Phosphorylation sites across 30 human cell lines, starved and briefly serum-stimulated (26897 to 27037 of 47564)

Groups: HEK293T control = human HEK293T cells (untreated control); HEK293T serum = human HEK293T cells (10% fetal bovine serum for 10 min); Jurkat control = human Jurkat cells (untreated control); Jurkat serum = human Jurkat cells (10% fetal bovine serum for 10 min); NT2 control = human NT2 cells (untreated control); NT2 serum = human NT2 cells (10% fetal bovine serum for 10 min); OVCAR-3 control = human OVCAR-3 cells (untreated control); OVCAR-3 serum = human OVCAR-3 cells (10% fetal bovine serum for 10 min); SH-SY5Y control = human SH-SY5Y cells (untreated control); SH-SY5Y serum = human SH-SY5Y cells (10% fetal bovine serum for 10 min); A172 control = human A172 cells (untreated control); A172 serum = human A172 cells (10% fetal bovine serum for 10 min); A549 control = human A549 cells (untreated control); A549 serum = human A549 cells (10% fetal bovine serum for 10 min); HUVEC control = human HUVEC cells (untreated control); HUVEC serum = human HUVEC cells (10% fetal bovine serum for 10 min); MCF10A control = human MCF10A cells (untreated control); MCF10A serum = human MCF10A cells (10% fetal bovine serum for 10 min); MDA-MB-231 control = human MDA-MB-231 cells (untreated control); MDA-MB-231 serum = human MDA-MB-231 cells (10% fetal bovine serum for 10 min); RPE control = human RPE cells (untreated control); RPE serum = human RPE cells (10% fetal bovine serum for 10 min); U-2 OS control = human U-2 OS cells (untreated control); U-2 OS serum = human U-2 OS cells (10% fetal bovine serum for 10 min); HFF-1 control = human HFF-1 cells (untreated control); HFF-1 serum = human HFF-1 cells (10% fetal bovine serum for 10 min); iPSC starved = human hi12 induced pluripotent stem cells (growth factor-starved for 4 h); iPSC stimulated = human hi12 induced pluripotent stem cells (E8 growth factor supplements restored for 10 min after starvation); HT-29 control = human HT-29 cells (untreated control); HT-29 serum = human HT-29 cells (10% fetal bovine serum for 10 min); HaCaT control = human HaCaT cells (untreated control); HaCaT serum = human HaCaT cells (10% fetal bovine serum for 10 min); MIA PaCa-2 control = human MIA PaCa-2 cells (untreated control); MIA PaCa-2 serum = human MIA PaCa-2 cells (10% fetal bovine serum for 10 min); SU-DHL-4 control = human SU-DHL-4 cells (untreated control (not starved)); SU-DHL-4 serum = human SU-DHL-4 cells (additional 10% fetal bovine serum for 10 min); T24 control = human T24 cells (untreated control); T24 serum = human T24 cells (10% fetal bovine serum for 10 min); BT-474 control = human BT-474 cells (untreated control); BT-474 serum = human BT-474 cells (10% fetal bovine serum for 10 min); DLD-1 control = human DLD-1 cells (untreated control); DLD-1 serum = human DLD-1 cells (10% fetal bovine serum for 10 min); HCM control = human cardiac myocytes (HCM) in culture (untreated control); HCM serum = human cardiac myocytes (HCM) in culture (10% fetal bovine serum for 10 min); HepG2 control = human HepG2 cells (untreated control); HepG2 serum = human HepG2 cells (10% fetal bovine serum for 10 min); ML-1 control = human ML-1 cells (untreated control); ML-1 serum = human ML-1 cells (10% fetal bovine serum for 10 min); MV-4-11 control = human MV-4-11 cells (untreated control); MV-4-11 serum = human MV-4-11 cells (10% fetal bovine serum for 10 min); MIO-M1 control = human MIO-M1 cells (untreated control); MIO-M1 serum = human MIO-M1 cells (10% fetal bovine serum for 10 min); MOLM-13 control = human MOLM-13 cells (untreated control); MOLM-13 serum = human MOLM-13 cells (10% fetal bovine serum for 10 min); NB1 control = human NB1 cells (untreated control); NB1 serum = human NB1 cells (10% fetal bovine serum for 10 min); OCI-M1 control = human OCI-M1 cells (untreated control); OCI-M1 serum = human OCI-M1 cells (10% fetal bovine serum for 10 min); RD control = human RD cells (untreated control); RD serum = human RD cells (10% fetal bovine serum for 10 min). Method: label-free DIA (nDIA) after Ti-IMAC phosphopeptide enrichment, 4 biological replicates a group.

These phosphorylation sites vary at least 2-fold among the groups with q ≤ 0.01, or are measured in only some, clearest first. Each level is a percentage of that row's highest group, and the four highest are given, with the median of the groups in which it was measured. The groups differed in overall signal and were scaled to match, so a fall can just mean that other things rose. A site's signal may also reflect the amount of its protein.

  SF3B1 S97 Splicing factor 3B subunit 1 [O75533] [HEK293T serum (100), SH-SY5Y serum (92), HEK293T control (77), SH-SY5Y control (64), median of 38 (31)]
  TAF6 S633 Transcription initiation factor TFIID subunit 6 [P49848] [SU-DHL-4 control (100), MIA PaCa-2 serum (37), HT-29 control (34), HepG2 serum (32), median of 28 (13)]
  TUBB4A T366 Tubulin beta-4A chain [P04350] [SU-DHL-4 serum (100), SU-DHL-4 control (81), MOLM-13 control (19), MOLM-13 serum (11), median of 6 (11)]
  RASIP1 S292 Ras-interacting protein 1 [Q5U651] [HUVEC control (100), HUVEC serum (99), iPSC stimulated (4), iPSC starved (3)]
  DLC1 S946 Rho GTPase-activating protein 7 [Q96QB1] [OCI-M1 serum (100), OCI-M1 control (96), HUVEC serum (30), RPE serum (29), median of 6 (29)]
  LPXN S127 Leupaxin [O60711] [SU-DHL-4 serum (100), SU-DHL-4 control (52), HFF-1 control (11), MCF10A serum (8), median of 14 (3)]
  IGSF9B S1207 Protein turtle homolog B [Q9UPX0] [NB1 control (100), NB1 serum (54), SH-SY5Y control (35), SH-SY5Y serum (34), median of 8 (5)]
  MAP4 S643 Microtubule-associated protein 4 [P27816] [NB1 control (100), NB1 serum (100), SH-SY5Y serum (33), SH-SY5Y control (21), median of 28 (6)]
  BAIAP2 T253 BAR/IMD domain-containing adapter protein 2 [Q9UQB8] [U-2 OS serum (100), MCF10A serum (93), U-2 OS control (90), HaCaT serum (63), median of 16 (37)]
  NR1D1 S23 Nuclear receptor subfamily 1 group D member 1 [P20393] [MCF10A control (100), ML-1 control (92), HT-29 control (79), HT-29 serum (70), median of 14 (39)]
  SLX4 S1344 Structure-specific endonuclease subunit SLX4 [Q8IY92] [NT2 control (100), SH-SY5Y control (84), SH-SY5Y serum (69), HEK293T serum (66), median of 20 (40)]
  RBBP6 S1179 E3 ubiquitin-protein ligase RBBP6 [Q7Z6E9] [SU-DHL-4 control (100), SU-DHL-4 serum (92), HT-29 control (84), HT-29 serum (83), median of 60 (47)]
  LMO7 S1491 LIM domain only protein 7 [Q8WWI1] [HCM control (100), HFF-1 control (57), HCM serum (42), HFF-1 serum (29), median of 8 (28)]
  GTF3C1 T1881 General transcription factor 3C polypeptide 1 [Q12789] [iPSC starved (100), iPSC stimulated (98), NT2 serum (73), NT2 control (68), median of 16 (36)]
  EMSY S284 BRCA2-interacting transcriptional repressor EMSY [Q7Z589] [OCI-M1 control (100), iPSC stimulated (96), iPSC starved (94), OCI-M1 serum (92), median of 32 (57)]
  SH3RF1 S772 E3 ubiquitin-protein ligase SH3RF1 [Q7Z6J0] [HCM control (100), HCM serum (56), T24 control (25), MDA-MB-231 control (22), median of 18 (11)]
  AHDC1 S1324 Transcription factor Gibbin [Q5TGY3] [RPE serum (100), RPE control (35), ML-1 serum (31), OCI-M1 serum (24), median of 16 (11)]
  BAIAP2 S440 BAR/IMD domain-containing adapter protein 2 [Q9UQB8] [HT-29 control (100), HT-29 serum (77), OVCAR-3 control (54), MCF10A control (45), median of 8 (27)]
  ADSL S9 Adenylosuccinate lyase [P30566] [Jurkat control (100), Jurkat serum (96), HEK293T control (66), MIA PaCa-2 serum (62), median of 60 (37)]
  MED9 S46 Mediator of RNA polymerase II transcription subunit 9 [Q9NWA0] [HaCaT serum (100), HaCaT control (93), Jurkat control (77), SH-SY5Y control (74), median of 60 (38)]
  RBM15B S113 Putative RNA-binding protein 15B [Q8NDT2] [NB1 control (100), NB1 serum (99), MIO-M1 control (96), SH-SY5Y control (92), median of 60 (44)]
  ANKRD13A S229 Ankyrin repeat domain-containing protein 13A [Q8IZ07] [SU-DHL-4 control (100), SU-DHL-4 serum (74), MOLM-13 serum (9), MOLM-13 control (7), median of 12 (3)]
  GMPS S332 GMP synthase [glutamine-hydrolyzing] [P49915] [MIA PaCa-2 serum (100), MIA PaCa-2 control (90), NT2 control (82), HEK293T control (66), median of 60 (37)]
  UCHL3 S161 Ubiquitin carboxyl-terminal hydrolase isozyme L3 [P15374] [MOLM-13 control (100), MOLM-13 serum (95), MCF10A serum (71), HaCaT serum (60), median of 20 (20)]
  MYH10 S929 Myosin-10 [P35580] [HUVEC serum (100), U-2 OS serum (87), HUVEC control (47), U-2 OS control (28), median of 14 (5)]
  ZEB2 S162 Zinc finger E-box-binding homeobox 2 [O60315] [OCI-M1 serum (100), OCI-M1 control (84), MV-4-11 serum (35), MOLM-13 serum (32), median of 10 (28)]
  MCM4 S784 DNA replication licensing factor MCM4 [P33991] [iPSC stimulated (100), iPSC starved (97), MOLM-13 serum (81), BT-474 control (79), median of 26 (35)]
  DIAPH3 S645 Protein diaphanous homolog 3 [Q9NSV4] [MDA-MB-231 serum (100), MIO-M1 serum (55), RPE serum (46), T24 serum (29), median of 18 (10)]
  TP53BP1 S898 TP53-binding protein 1 [Q12888] [U-2 OS control (100), RD serum (51), RD control (36), MIO-M1 serum (11), median of 16 (3)]
  LSP1 S218 Lymphocyte-specific protein 1 [P33241] [SU-DHL-4 serum (100), SU-DHL-4 control (78), MV-4-11 control (4), MV-4-11 serum (2), median of 6 (2)]
  SPEG S609 Striated muscle preferentially expressed protein kinase [Q15772] [RD serum (100), NB1 serum (88), NB1 control (83), RD control (67), median of 20 (14)]
  SRRM2 S876 Serine/arginine repetitive matrix protein 2 [Q9UQ35] [Jurkat control (100), Jurkat serum (94), MCF10A control (93), NT2 serum (92), median of 60 (44)]
  SEC31A S799 Protein transport protein Sec31A [O94979] [HFF-1 control (100), HUVEC control (91), RPE control (86), HUVEC serum (85), median of 58 (34)]
  ZSCAN5A S335 Zinc finger and SCAN domain-containing protein 5A [Q9BUG6] [MV-4-11 control (100), SH-SY5Y serum (90), MV-4-11 serum (90), SH-SY5Y control (79), median of 20 (30)]
  ANKRD17 S1700 Ankyrin repeat domain-containing protein 17 [O75179] [NT2 control (100), OVCAR-3 control (82), HEK293T control (82), Jurkat control (59), median of 16 (22)]
  SOX4 S348 Transcription factor SOX-4 [Q06945] [Jurkat control (100), Jurkat serum (62), T24 serum (42), iPSC starved (29), median of 16 (18)]
  ATP5PO S166 ATP synthase peripheral stalk subunit OSCP, mitochondrial [P48047] [HaCaT control (100), HaCaT serum (81), MV-4-11 control (62), MV-4-11 serum (57), median of 16 (28)]
  KAT5 S199 Histone acetyltransferase KAT5 [Q92993] [MV-4-11 serum (100), MOLM-13 serum (56), MV-4-11 control (51), OCI-M1 serum (46), median of 16 (12)]
  HIPK2 Y361 Homeodomain-interacting protein kinase 2 [Q9H2X6] [HepG2 serum (100), HepG2 control (93), RPE control (87), HCM control (87), median of 60 (60)]
  TBC1D1 S559 TBC1 domain family member 1 [Q86TI0] [OVCAR-3 control (100), OVCAR-3 serum (96), U-2 OS control (62), Jurkat control (58), median of 14 (17)]
  TXN T9 Thioredoxin [P10599] [MIO-M1 serum (100), HaCaT control (8), HaCaT serum (7), MCF10A control (7), median of 44 (1)]
  EML3 S207 Echinoderm microtubule-associated protein-like 3 [Q32P44] [HUVEC control (100), OVCAR-3 serum (82), HFF-1 serum (76), MV-4-11 serum (76), median of 26 (40)]
  SP9 S31 Transcription factor Sp9 [P0CG40] [A549 control (100), A549 serum (97), HEK293T control (42), RD serum (40), median of 8 (39)]
  SMAD1 S463 Mothers against decapentaplegic homolog 1 [Q15797] [HaCaT control (100), NB1 control (96), HaCaT serum (67), HUVEC serum (57), median of 22 (27)]
  PELP1 S734 Proline-, glutamic acid- and leucine-rich protein 1 [Q8IZL8] [SU-DHL-4 serum (100), MIA PaCa-2 control (80), iPSC starved (53), U-2 OS control (49), median of 32 (21)]
  BAP1 T517 Ubiquitin carboxyl-terminal hydrolase BAP1 [Q92560] [SH-SY5Y control (100), SH-SY5Y serum (76), T24 control (49), MDA-MB-231 control (38), median of 14 (22)]
  ACACA S2327 Acetyl-CoA carboxylase 1 [Q13085] [A172 control (100), DLD-1 control (80), iPSC starved (55), BT-474 control (50), median of 34 (18)]
  MTMR3 S647 Phosphatidylinositol-3,5-bisphosphate 3-phosphatase MTMR3 [Q13615] [MCF10A control (100), HFF-1 control (92), HFF-1 serum (90), MCF10A serum (79), median of 60 (40)]
  TBC1D17 S613 TBC1 domain family member 17 [Q9HA65] [HT-29 serum (100), HT-29 control (79), iPSC stimulated (76), iPSC starved (65), median of 12 (29)]
  PLEKHH1 T412 Pleckstrin homology domain-containing family H member 1 [Q9ULM0] [iPSC stimulated (100), iPSC starved (91), BT-474 serum (9), BT-474 control (9), median of 8 (5)]
  ADGRL3 S1419 Adhesion G protein-coupled receptor L3 [Q9HAR2] [NB1 control (100), NB1 serum (34), U-2 OS control (24), OCI-M1 control (22), median of 12 (13)]
  RAPH1 S1130 Ras-associated and pleckstrin homology domains-containing protein 1 [Q70E73] [ML-1 serum (100), ML-1 control (77), RD serum (54), RD control (40), median of 6 (40)]
  CRACD S873 Capping protein-inhibiting regulator of actin dynamics [Q6ZU35] [HUVEC control (100), OVCAR-3 control (45), SU-DHL-4 control (40), SU-DHL-4 serum (37), median of 8 (23)]
  RICTOR S1278 Rapamycin-insensitive companion of mTOR [Q6R327] [T24 control (100), ML-1 control (38), OVCAR-3 control (37), A549 serum (35), median of 36 (14)]
  THRAP3 S248 Thyroid hormone receptor-associated protein 3 [Q9Y2W1] [Jurkat control (100), HEK293T control (98), Jurkat serum (95), HEK293T serum (75), median of 60 (37)]
  ALDOA Y223 Fructose-bisphosphate aldolase A [P04075] [MOLM-13 serum (100), MV-4-11 serum (93), MV-4-11 control (82), MOLM-13 control (80), median of 18 (16)]
  MTX1 S9 Metaxin-1 [Q13505] [HFF-1 serum (100), HT-29 control (92), ML-1 serum (72), HT-29 serum (55), median of 38 (16)]
  ARPC4 S66 Actin-related protein 2/3 complex subunit 4 [P59998] [U-2 OS control (100), U-2 OS serum (70), A549 control (45), HFF-1 control (15), median of 14 (7)]
  NUP88 S50 Nuclear pore complex protein Nup88 [Q99567] [SU-DHL-4 control (100), MDA-MB-231 serum (100), HepG2 control (98), A549 control (97), median of 60 (61)]
  SRSF1 S199 Serine/arginine-rich splicing factor 1 [Q07955] [SU-DHL-4 control (100), SU-DHL-4 serum (88), MIA PaCa-2 control (68), Jurkat serum (66), median of 60 (35)]
  PTK2 Y5 Focal adhesion kinase 1 [Q05397] [HUVEC control (100), HUVEC serum (92), A549 control (26), A549 serum (22), median of 12 (10)]
  TBC1D16 S119 TBC1 domain family member 16 [Q8TBP0] [MIO-M1 serum (100), SH-SY5Y serum (71), NT2 serum (68), SH-SY5Y control (34), median of 12 (25)]
  MDC1 T1649 Mediator of DNA damage checkpoint protein 1 [Q14676] [MCF10A serum (100), BT-474 serum (50), BT-474 control (47), MIO-M1 serum (45), median of 18 (11)]
  CUX1 T1071 Homeobox protein cut-like 1 [P39880] [NB1 control (100), HaCaT serum (62), NB1 serum (50), A172 serum (47), median of 22 (18)]
  SH3PXD2A S593 SH3 and PX domain-containing protein 2A [Q5TCZ1] [U-2 OS control (100), HFF-1 control (63), U-2 OS serum (51), HEK293T control (26), median of 16 (17)]
  AKAP11 S1476 A-kinase anchor protein 11 [Q9UKA4] [RPE control (100), HFF-1 control (89), NB1 control (61), MDA-MB-231 serum (54), median of 18 (18)]
  SHANK1 S2000 SH3 and multiple ankyrin repeat domains protein 1 [Q9Y566] [MOLM-13 control (100), MOLM-13 serum (81), NB1 serum (70), NB1 control (68), median of 8 (28)]
  ZMYM4 S146 Zinc finger MYM-type protein 4 [Q5VZL5] [SH-SY5Y serum (100), SH-SY5Y control (81), RD control (27), RD serum (24), median of 8 (6)]
  REXO1 S459 RNA exonuclease 1 homolog [Q8N1G1] [NT2 control (100), RD control (91), MIA PaCa-2 control (90), NT2 serum (85), median of 60 (50)]
  PHACTR3 S278 Phosphatase and actin regulator 3 [Q96KR7] [SH-SY5Y serum (100), NB1 control (23), SH-SY5Y control (22), MIO-M1 control (9), median of 8 (8)]
  TBC1D9 S434 TBC1 domain family member 9 [Q6ZT07] [NB1 control (100), NB1 serum (89), A172 serum (43), SH-SY5Y serum (38), median of 16 (27)]
  TNS2 S646 Tensin-2 [Q63HR2] [HUVEC control (100), HFF-1 control (85), U-2 OS control (25), HFF-1 serum (<1), median of 6 (<1)]
  CPNE1 S55 Copine-1 [Q99829] [HT-29 serum (100), T24 control (90), T24 serum (81), HT-29 control (73), median of 14 (26)]
  KRT8 S315 Keratin, type II cytoskeletal 8 [P05787] [BT-474 control (100), HepG2 serum (76), BT-474 serum (74), HepG2 control (69), median of 14 (26)]
  DYNC1LI1 S510 Cytoplasmic dynein 1 light intermediate chain 1 [Q9Y6G9] [HFF-1 serum (100), HUVEC control (92), MDA-MB-231 serum (87), MDA-MB-231 control (85), median of 60 (37)]
  HSPA5 T462 Endoplasmic reticulum chaperone BiP [P11021] [MIO-M1 serum (100), MIO-M1 control (94), A549 control (6), A172 serum (2), median of 6 (2)]
  SRRM2 S2702 Serine/arginine repetitive matrix protein 2 [Q9UQ35] [HaCaT control (100), HT-29 control (76), HT-29 serum (73), SH-SY5Y serum (72), median of 60 (34)]
  DDR1 T531 Epithelial discoidin domain-containing receptor 1 [Q08345] [DLD-1 control (100), BT-474 serum (69), DLD-1 serum (56), BT-474 control (45), median of 10 (29)]
  CIT S902 Citron Rho-interacting kinase [O14578] [HCM serum (100), HCM control (94), MIO-M1 control (2), NB1 control (2), median of 6 (2)]
  PPP1R12A T671 Protein phosphatase 1 regulatory subunit 12A [O14974] [iPSC stimulated (100), iPSC starved (62), OCI-M1 serum (28), OCI-M1 control (22), median of 14 (3)]
  FAT1 S4255 Protocadherin Fat 1 [Q14517] [DLD-1 serum (100), ML-1 serum (48), HFF-1 serum (39), ML-1 control (28), median of 18 (9)]
  PTMS S2 Parathymosin [P20962] [SH-SY5Y control (100), T24 serum (68), HFF-1 control (47), SH-SY5Y serum (44), median of 32 (16)]
  ASCC3 S298 Activating signal cointegrator 1 complex subunit 3 [Q8N3C0] [MV-4-11 control (100), MV-4-11 serum (89), HaCaT serum (61), Jurkat control (21), median of 8 (15)]
  ZBTB40 S716 Zinc finger and BTB domain-containing protein 40 [Q9NUA8] [SU-DHL-4 serum (100), SU-DHL-4 control (74), MOLM-13 control (18), MOLM-13 serum (13), median of 8 (12)]
  AHNAK S2205 Neuroblast differentiation-associated protein AHNAK [Q09666] [HCM control (100), HaCaT serum (72), T24 control (71), MIO-M1 serum (58), median of 14 (24)]
  OSBPL11 S181 Oxysterol-binding protein-related protein 11 [Q9BXB4] [A172 control (100), HFF-1 control (85), RPE control (76), T24 control (75), median of 60 (31)]
  EPB41 S14 Protein 4.1 [P11171] [SH-SY5Y serum (100), SH-SY5Y control (86), SU-DHL-4 control (50), NT2 serum (35), median of 12 (16)]
  CYSLTR1 S313 Cysteinyl leukotriene receptor 1 [Q9Y271] [MV-4-11 serum (100), MV-4-11 control (94), MOLM-13 serum (51), MOLM-13 control (50), median of 6 (50)]
  FRY S2649 Protein furry homolog [Q5TBA9] [MOLM-13 serum (100), MOLM-13 control (87), NB1 control (41), NB1 serum (39), median of 8 (29)]
  LIMA1 S93 LIM domain and actin-binding protein 1 [Q9UHB6] [HT-29 control (100), HT-29 serum (77), BT-474 serum (10), DLD-1 control (10), median of 12 (6)]
  PRDM1 S272 PR domain zinc finger protein 1 [O75626] [ML-1 serum (100), ML-1 control (87), MCF10A control (32), MCF10A serum (24), median of 10 (15)]
  EGFR S1204 Epidermal growth factor receptor [P00533] [HaCaT control (100), HaCaT serum (23), OVCAR-3 control (10), MDA-MB-231 control (9), median of 12 (2)]
  PRRC2A S1511 Protein PRRC2A [P48634] [SH-SY5Y control (100), HEK293T serum (89), HEK293T control (69), SH-SY5Y serum (51), median of 18 (9)]
  DMXL1 S3013 DmX-like protein 1 [Q9Y485] [NB1 control (100), NB1 serum (51), SU-DHL-4 control (50), DLD-1 control (45), median of 16 (27)]
  TAOK1 S987 Serine/threonine-protein kinase TAO1 [Q7L7X3] [BT-474 control (100), NT2 control (85), HT-29 control (78), MIO-M1 serum (57), median of 32 (23)]
  TSFM S270 Elongation factor Ts, mitochondrial [P43897] [OCI-M1 control (100), OCI-M1 serum (90), MOLM-13 serum (33), HUVEC serum (30), median of 14 (16)]
  CLIP4 S562 CAP-Gly domain-containing linker protein 4 [Q8N3C7] [A172 serum (100), NB1 serum (72), A172 control (69), NB1 control (66), median of 14 (25)]
  THRAP3 S253 Thyroid hormone receptor-associated protein 3 [Q9Y2W1] [Jurkat control (100), HEK293T control (99), Jurkat serum (95), HEK293T serum (75), median of 60 (38)]
  LSM14A T194 Protein LSM14 homolog A [Q8ND56] [OVCAR-3 control (100), MDA-MB-231 serum (85), NT2 control (62), OVCAR-3 serum (53), median of 12 (19)]
  SETD2 S1228 Histone-lysine N-methyltransferase SETD2 [Q9BYW2] [SH-SY5Y control (100), SH-SY5Y serum (93), NB1 serum (86), NT2 control (82), median of 60 (45)]
  POU2F2 S26 POU domain, class 2, transcription factor 2 [P09086] [SU-DHL-4 serum (100), SU-DHL-4 control (80), MV-4-11 control (1), MV-4-11 serum (<1)]
  H4C1 Y73 Histone H4 [P62805] [HT-29 serum (100), HT-29 control (90), HaCaT control (22), HaCaT serum (18), median of 8 (14)]
  SRCAP S3016 Helicase SRCAP [Q6ZRS2] [HT-29 control (100), HT-29 serum (91), HepG2 control (80), HEK293T control (76), median of 60 (44)]
  GAB2 S285 GRB2-associated-binding protein 2 [Q9UQC2] [OCI-M1 control (100), OCI-M1 serum (92), iPSC stimulated (14), iPSC starved (9), median of 6 (9)]
  VPS16 T593 Vacuolar protein sorting-associated protein 16 homolog [Q9H269] [MOLM-13 serum (100), MOLM-13 control (60), OCI-M1 control (50), OCI-M1 serum (43), median of 8 (40)]
  PPP1R13B S475 Apoptosis-stimulating of p53 protein 1 [Q96KQ4] [HUVEC control (100), HUVEC serum (61), SH-SY5Y control (18), SH-SY5Y serum (10), median of 8 (7)]
  EIF4G2 S479 Eukaryotic translation initiation factor 4 gamma 2 [P78344] [HCM control (100), Jurkat serum (83), Jurkat control (65), HCM serum (44), median of 24 (28)]
  MCOLN1 Y22 Mucolipin-1 [Q9GZU1] [A172 control (100), MDA-MB-231 serum (52), MDA-MB-231 control (41), U-2 OS control (31), median of 32 (8)]
  GSDMD S181 Gasdermin-D [P57764] [OCI-M1 control (100), MDA-MB-231 serum (56), OCI-M1 serum (52), MV-4-11 control (46), median of 20 (13)]
  HNRNPD S87 Heterogeneous nuclear ribonucleoprotein D0 [Q14103] [SU-DHL-4 serum (100), NT2 serum (100), SH-SY5Y serum (97), HEK293T serum (95), median of 24 (46)]
  PKN1 S603 Serine/threonine-protein kinase N1 [Q16512] [MV-4-11 serum (100), MV-4-11 control (62), MOLM-13 serum (36), MOLM-13 control (27), median of 8 (24)]
  EPS15L1 S697 Epidermal growth factor receptor substrate 15-like 1 [Q9UBC2] [ML-1 serum (100), ML-1 control (71), MCF10A serum (58), U-2 OS serum (46), median of 18 (15)]
  SYNPO2 S729 Synaptopodin-2 [Q9UMS6] [SH-SY5Y serum (100), RD serum (87), RD control (73), MOLM-13 control (43), median of 10 (19)]
  TCP1 S27 T-complex protein 1 subunit alpha [P17987] [HEK293T serum (100), HEK293T control (75), NT2 control (43), NT2 serum (43), median of 12 (22)]
  RASAL3 S224 RAS protein activator like-3 [Q86YV0] [Jurkat serum (100), MV-4-11 serum (89), MOLM-13 serum (65), MOLM-13 control (47), median of 8 (46)]
  DENND4A S949 C-myc promoter-binding protein [Q7Z401] [SU-DHL-4 control (100), SU-DHL-4 serum (71), MV-4-11 serum (53), MV-4-11 control (52), median of 14 (23)]
  OBI1 S561 ORC ubiquitin ligase 1 [Q5W0B1] [Jurkat serum (100), HCM serum (92), HCM control (90), Jurkat control (90), median of 28 (33)]
  LMO7 S1573 LIM domain only protein 7 [Q8WWI1] [T24 control (100), T24 serum (48), DLD-1 control (15), HaCaT control (12), median of 12 (4)]
  MST1R S1394 Macrophage-stimulating protein receptor [Q04912] [DLD-1 serum (100), DLD-1 control (68), HaCaT serum (33), HaCaT control (21), median of 18 (10)]
  XRCC6 T507 X-ray repair cross-complementing protein 6 [P12956] [MOLM-13 serum (100), MOLM-13 control (90), SU-DHL-4 control (23), OCI-M1 serum (14), median of 10 (12)]
  FOXP2 S330 Forkhead box protein P2 [O15409] [MV-4-11 serum (100), MV-4-11 control (98), OCI-M1 serum (4), OCI-M1 control (<1)]
  TIPRL S265 TIP41-like protein [O75663] [SU-DHL-4 control (100), SU-DHL-4 serum (86), NT2 control (6), NT2 serum (<1)]
  SKA3 S302 Spindle and kinetochore-associated protein 3 [Q8IX90] [iPSC starved (100), iPSC stimulated (89), HaCaT serum (32), HaCaT control (22), median of 12 (8)]
  AKAP9 S1642 A-kinase anchor protein 9 [Q99996] [SU-DHL-4 serum (100), SU-DHL-4 control (52), OCI-M1 serum (44), OCI-M1 control (39), median of 6 (39)]
  RASIP1 S27 Ras-interacting protein 1 [Q5U651] [HUVEC serum (100), HUVEC control (74), iPSC stimulated (2), iPSC starved (2)]
  ALDOA Y343 Fructose-bisphosphate aldolase A [P04075] [MV-4-11 serum (100), ML-1 control (94), OCI-M1 serum (94), ML-1 serum (91), median of 24 (36)]
  UBAP1 S217 Ubiquitin-associated protein 1 [Q9NZ09] [MCF10A serum (100), OVCAR-3 serum (81), T24 serum (55), OVCAR-3 control (32), median of 28 (15)]
  TMCC1 S141 Transmembrane and coiled-coil domains protein 1 [O94876] [HUVEC control (100), DLD-1 serum (85), OVCAR-3 serum (56), RD serum (47), median of 16 (31)]
  DST S2502 Dystonin [Q03001] [HUVEC serum (100), HUVEC control (92), HFF-1 control (53), HFF-1 serum (37), median of 18 (18)]
  BRIX1 S261 Ribosome biogenesis protein BRX1 homolog [Q8TDN6] [MIA PaCa-2 serum (100), HepG2 serum (99), HepG2 control (88), MIA PaCa-2 control (86), median of 60 (33)]
  NUP214 S1081 Nuclear pore complex protein Nup214 [P35658] [BT-474 serum (100), BT-474 control (80), T24 control (68), NB1 control (67), median of 60 (38)]
  CEP152 S85 Centrosomal protein of 152 kDa [O94986] [OVCAR-3 serum (100), SH-SY5Y control (39), SH-SY5Y serum (25), NT2 serum (23), median of 12 (16)]
  PPP1R9B T193 Neurabin-2 [Q96SB3] [RPE control (100), MV-4-11 serum (52), MOLM-13 control (48), ML-1 control (42), median of 12 (8)]
  MAVS S258 Mitochondrial antiviral-signaling protein [Q7Z434] [T24 control (100), MDA-MB-231 control (92), HaCaT control (90), BT-474 serum (86), median of 52 (38)]
  MAML1 S159 Mastermind-like protein 1 [Q92585] [BT-474 control (100), BT-474 serum (66), ML-1 control (52), HaCaT serum (43), median of 20 (23)]
  BAD S71 Bcl2-associated agonist of cell death [Q92934] [BT-474 control (100), BT-474 serum (74), A172 control (38), A172 serum (26), median of 8 (17)]
  SRRM2 S440 Serine/arginine repetitive matrix protein 2 [Q9UQ35] [SU-DHL-4 control (100), SU-DHL-4 serum (75), MOLM-13 control (73), HepG2 control (72), median of 60 (51)]
  PALM2AKAP2 T600 PALM2-AKAP2 fusion protein [Q9Y2D5] [HUVEC control (100), Jurkat serum (73), HUVEC serum (64), Jurkat control (39), median of 8 (15)]
  CHAMP1 S184 Chromosome alignment-maintaining phosphoprotein 1 [Q96JM3] [SH-SY5Y serum (100), NT2 serum (97), SH-SY5Y control (93), NT2 control (91), median of 58 (54)]
  HS1BP3 T137 HCLS1-binding protein 3 [Q53T59] [NB1 control (100), SH-SY5Y serum (69), NT2 control (55), Jurkat serum (53), median of 24 (20)]
  RPRD2 S909 Regulation of nuclear pre-mRNA domain-containing protein 2 [Q5VT52] [NB1 serum (100), SH-SY5Y serum (87), NB1 control (86), HepG2 control (85), median of 60 (44)]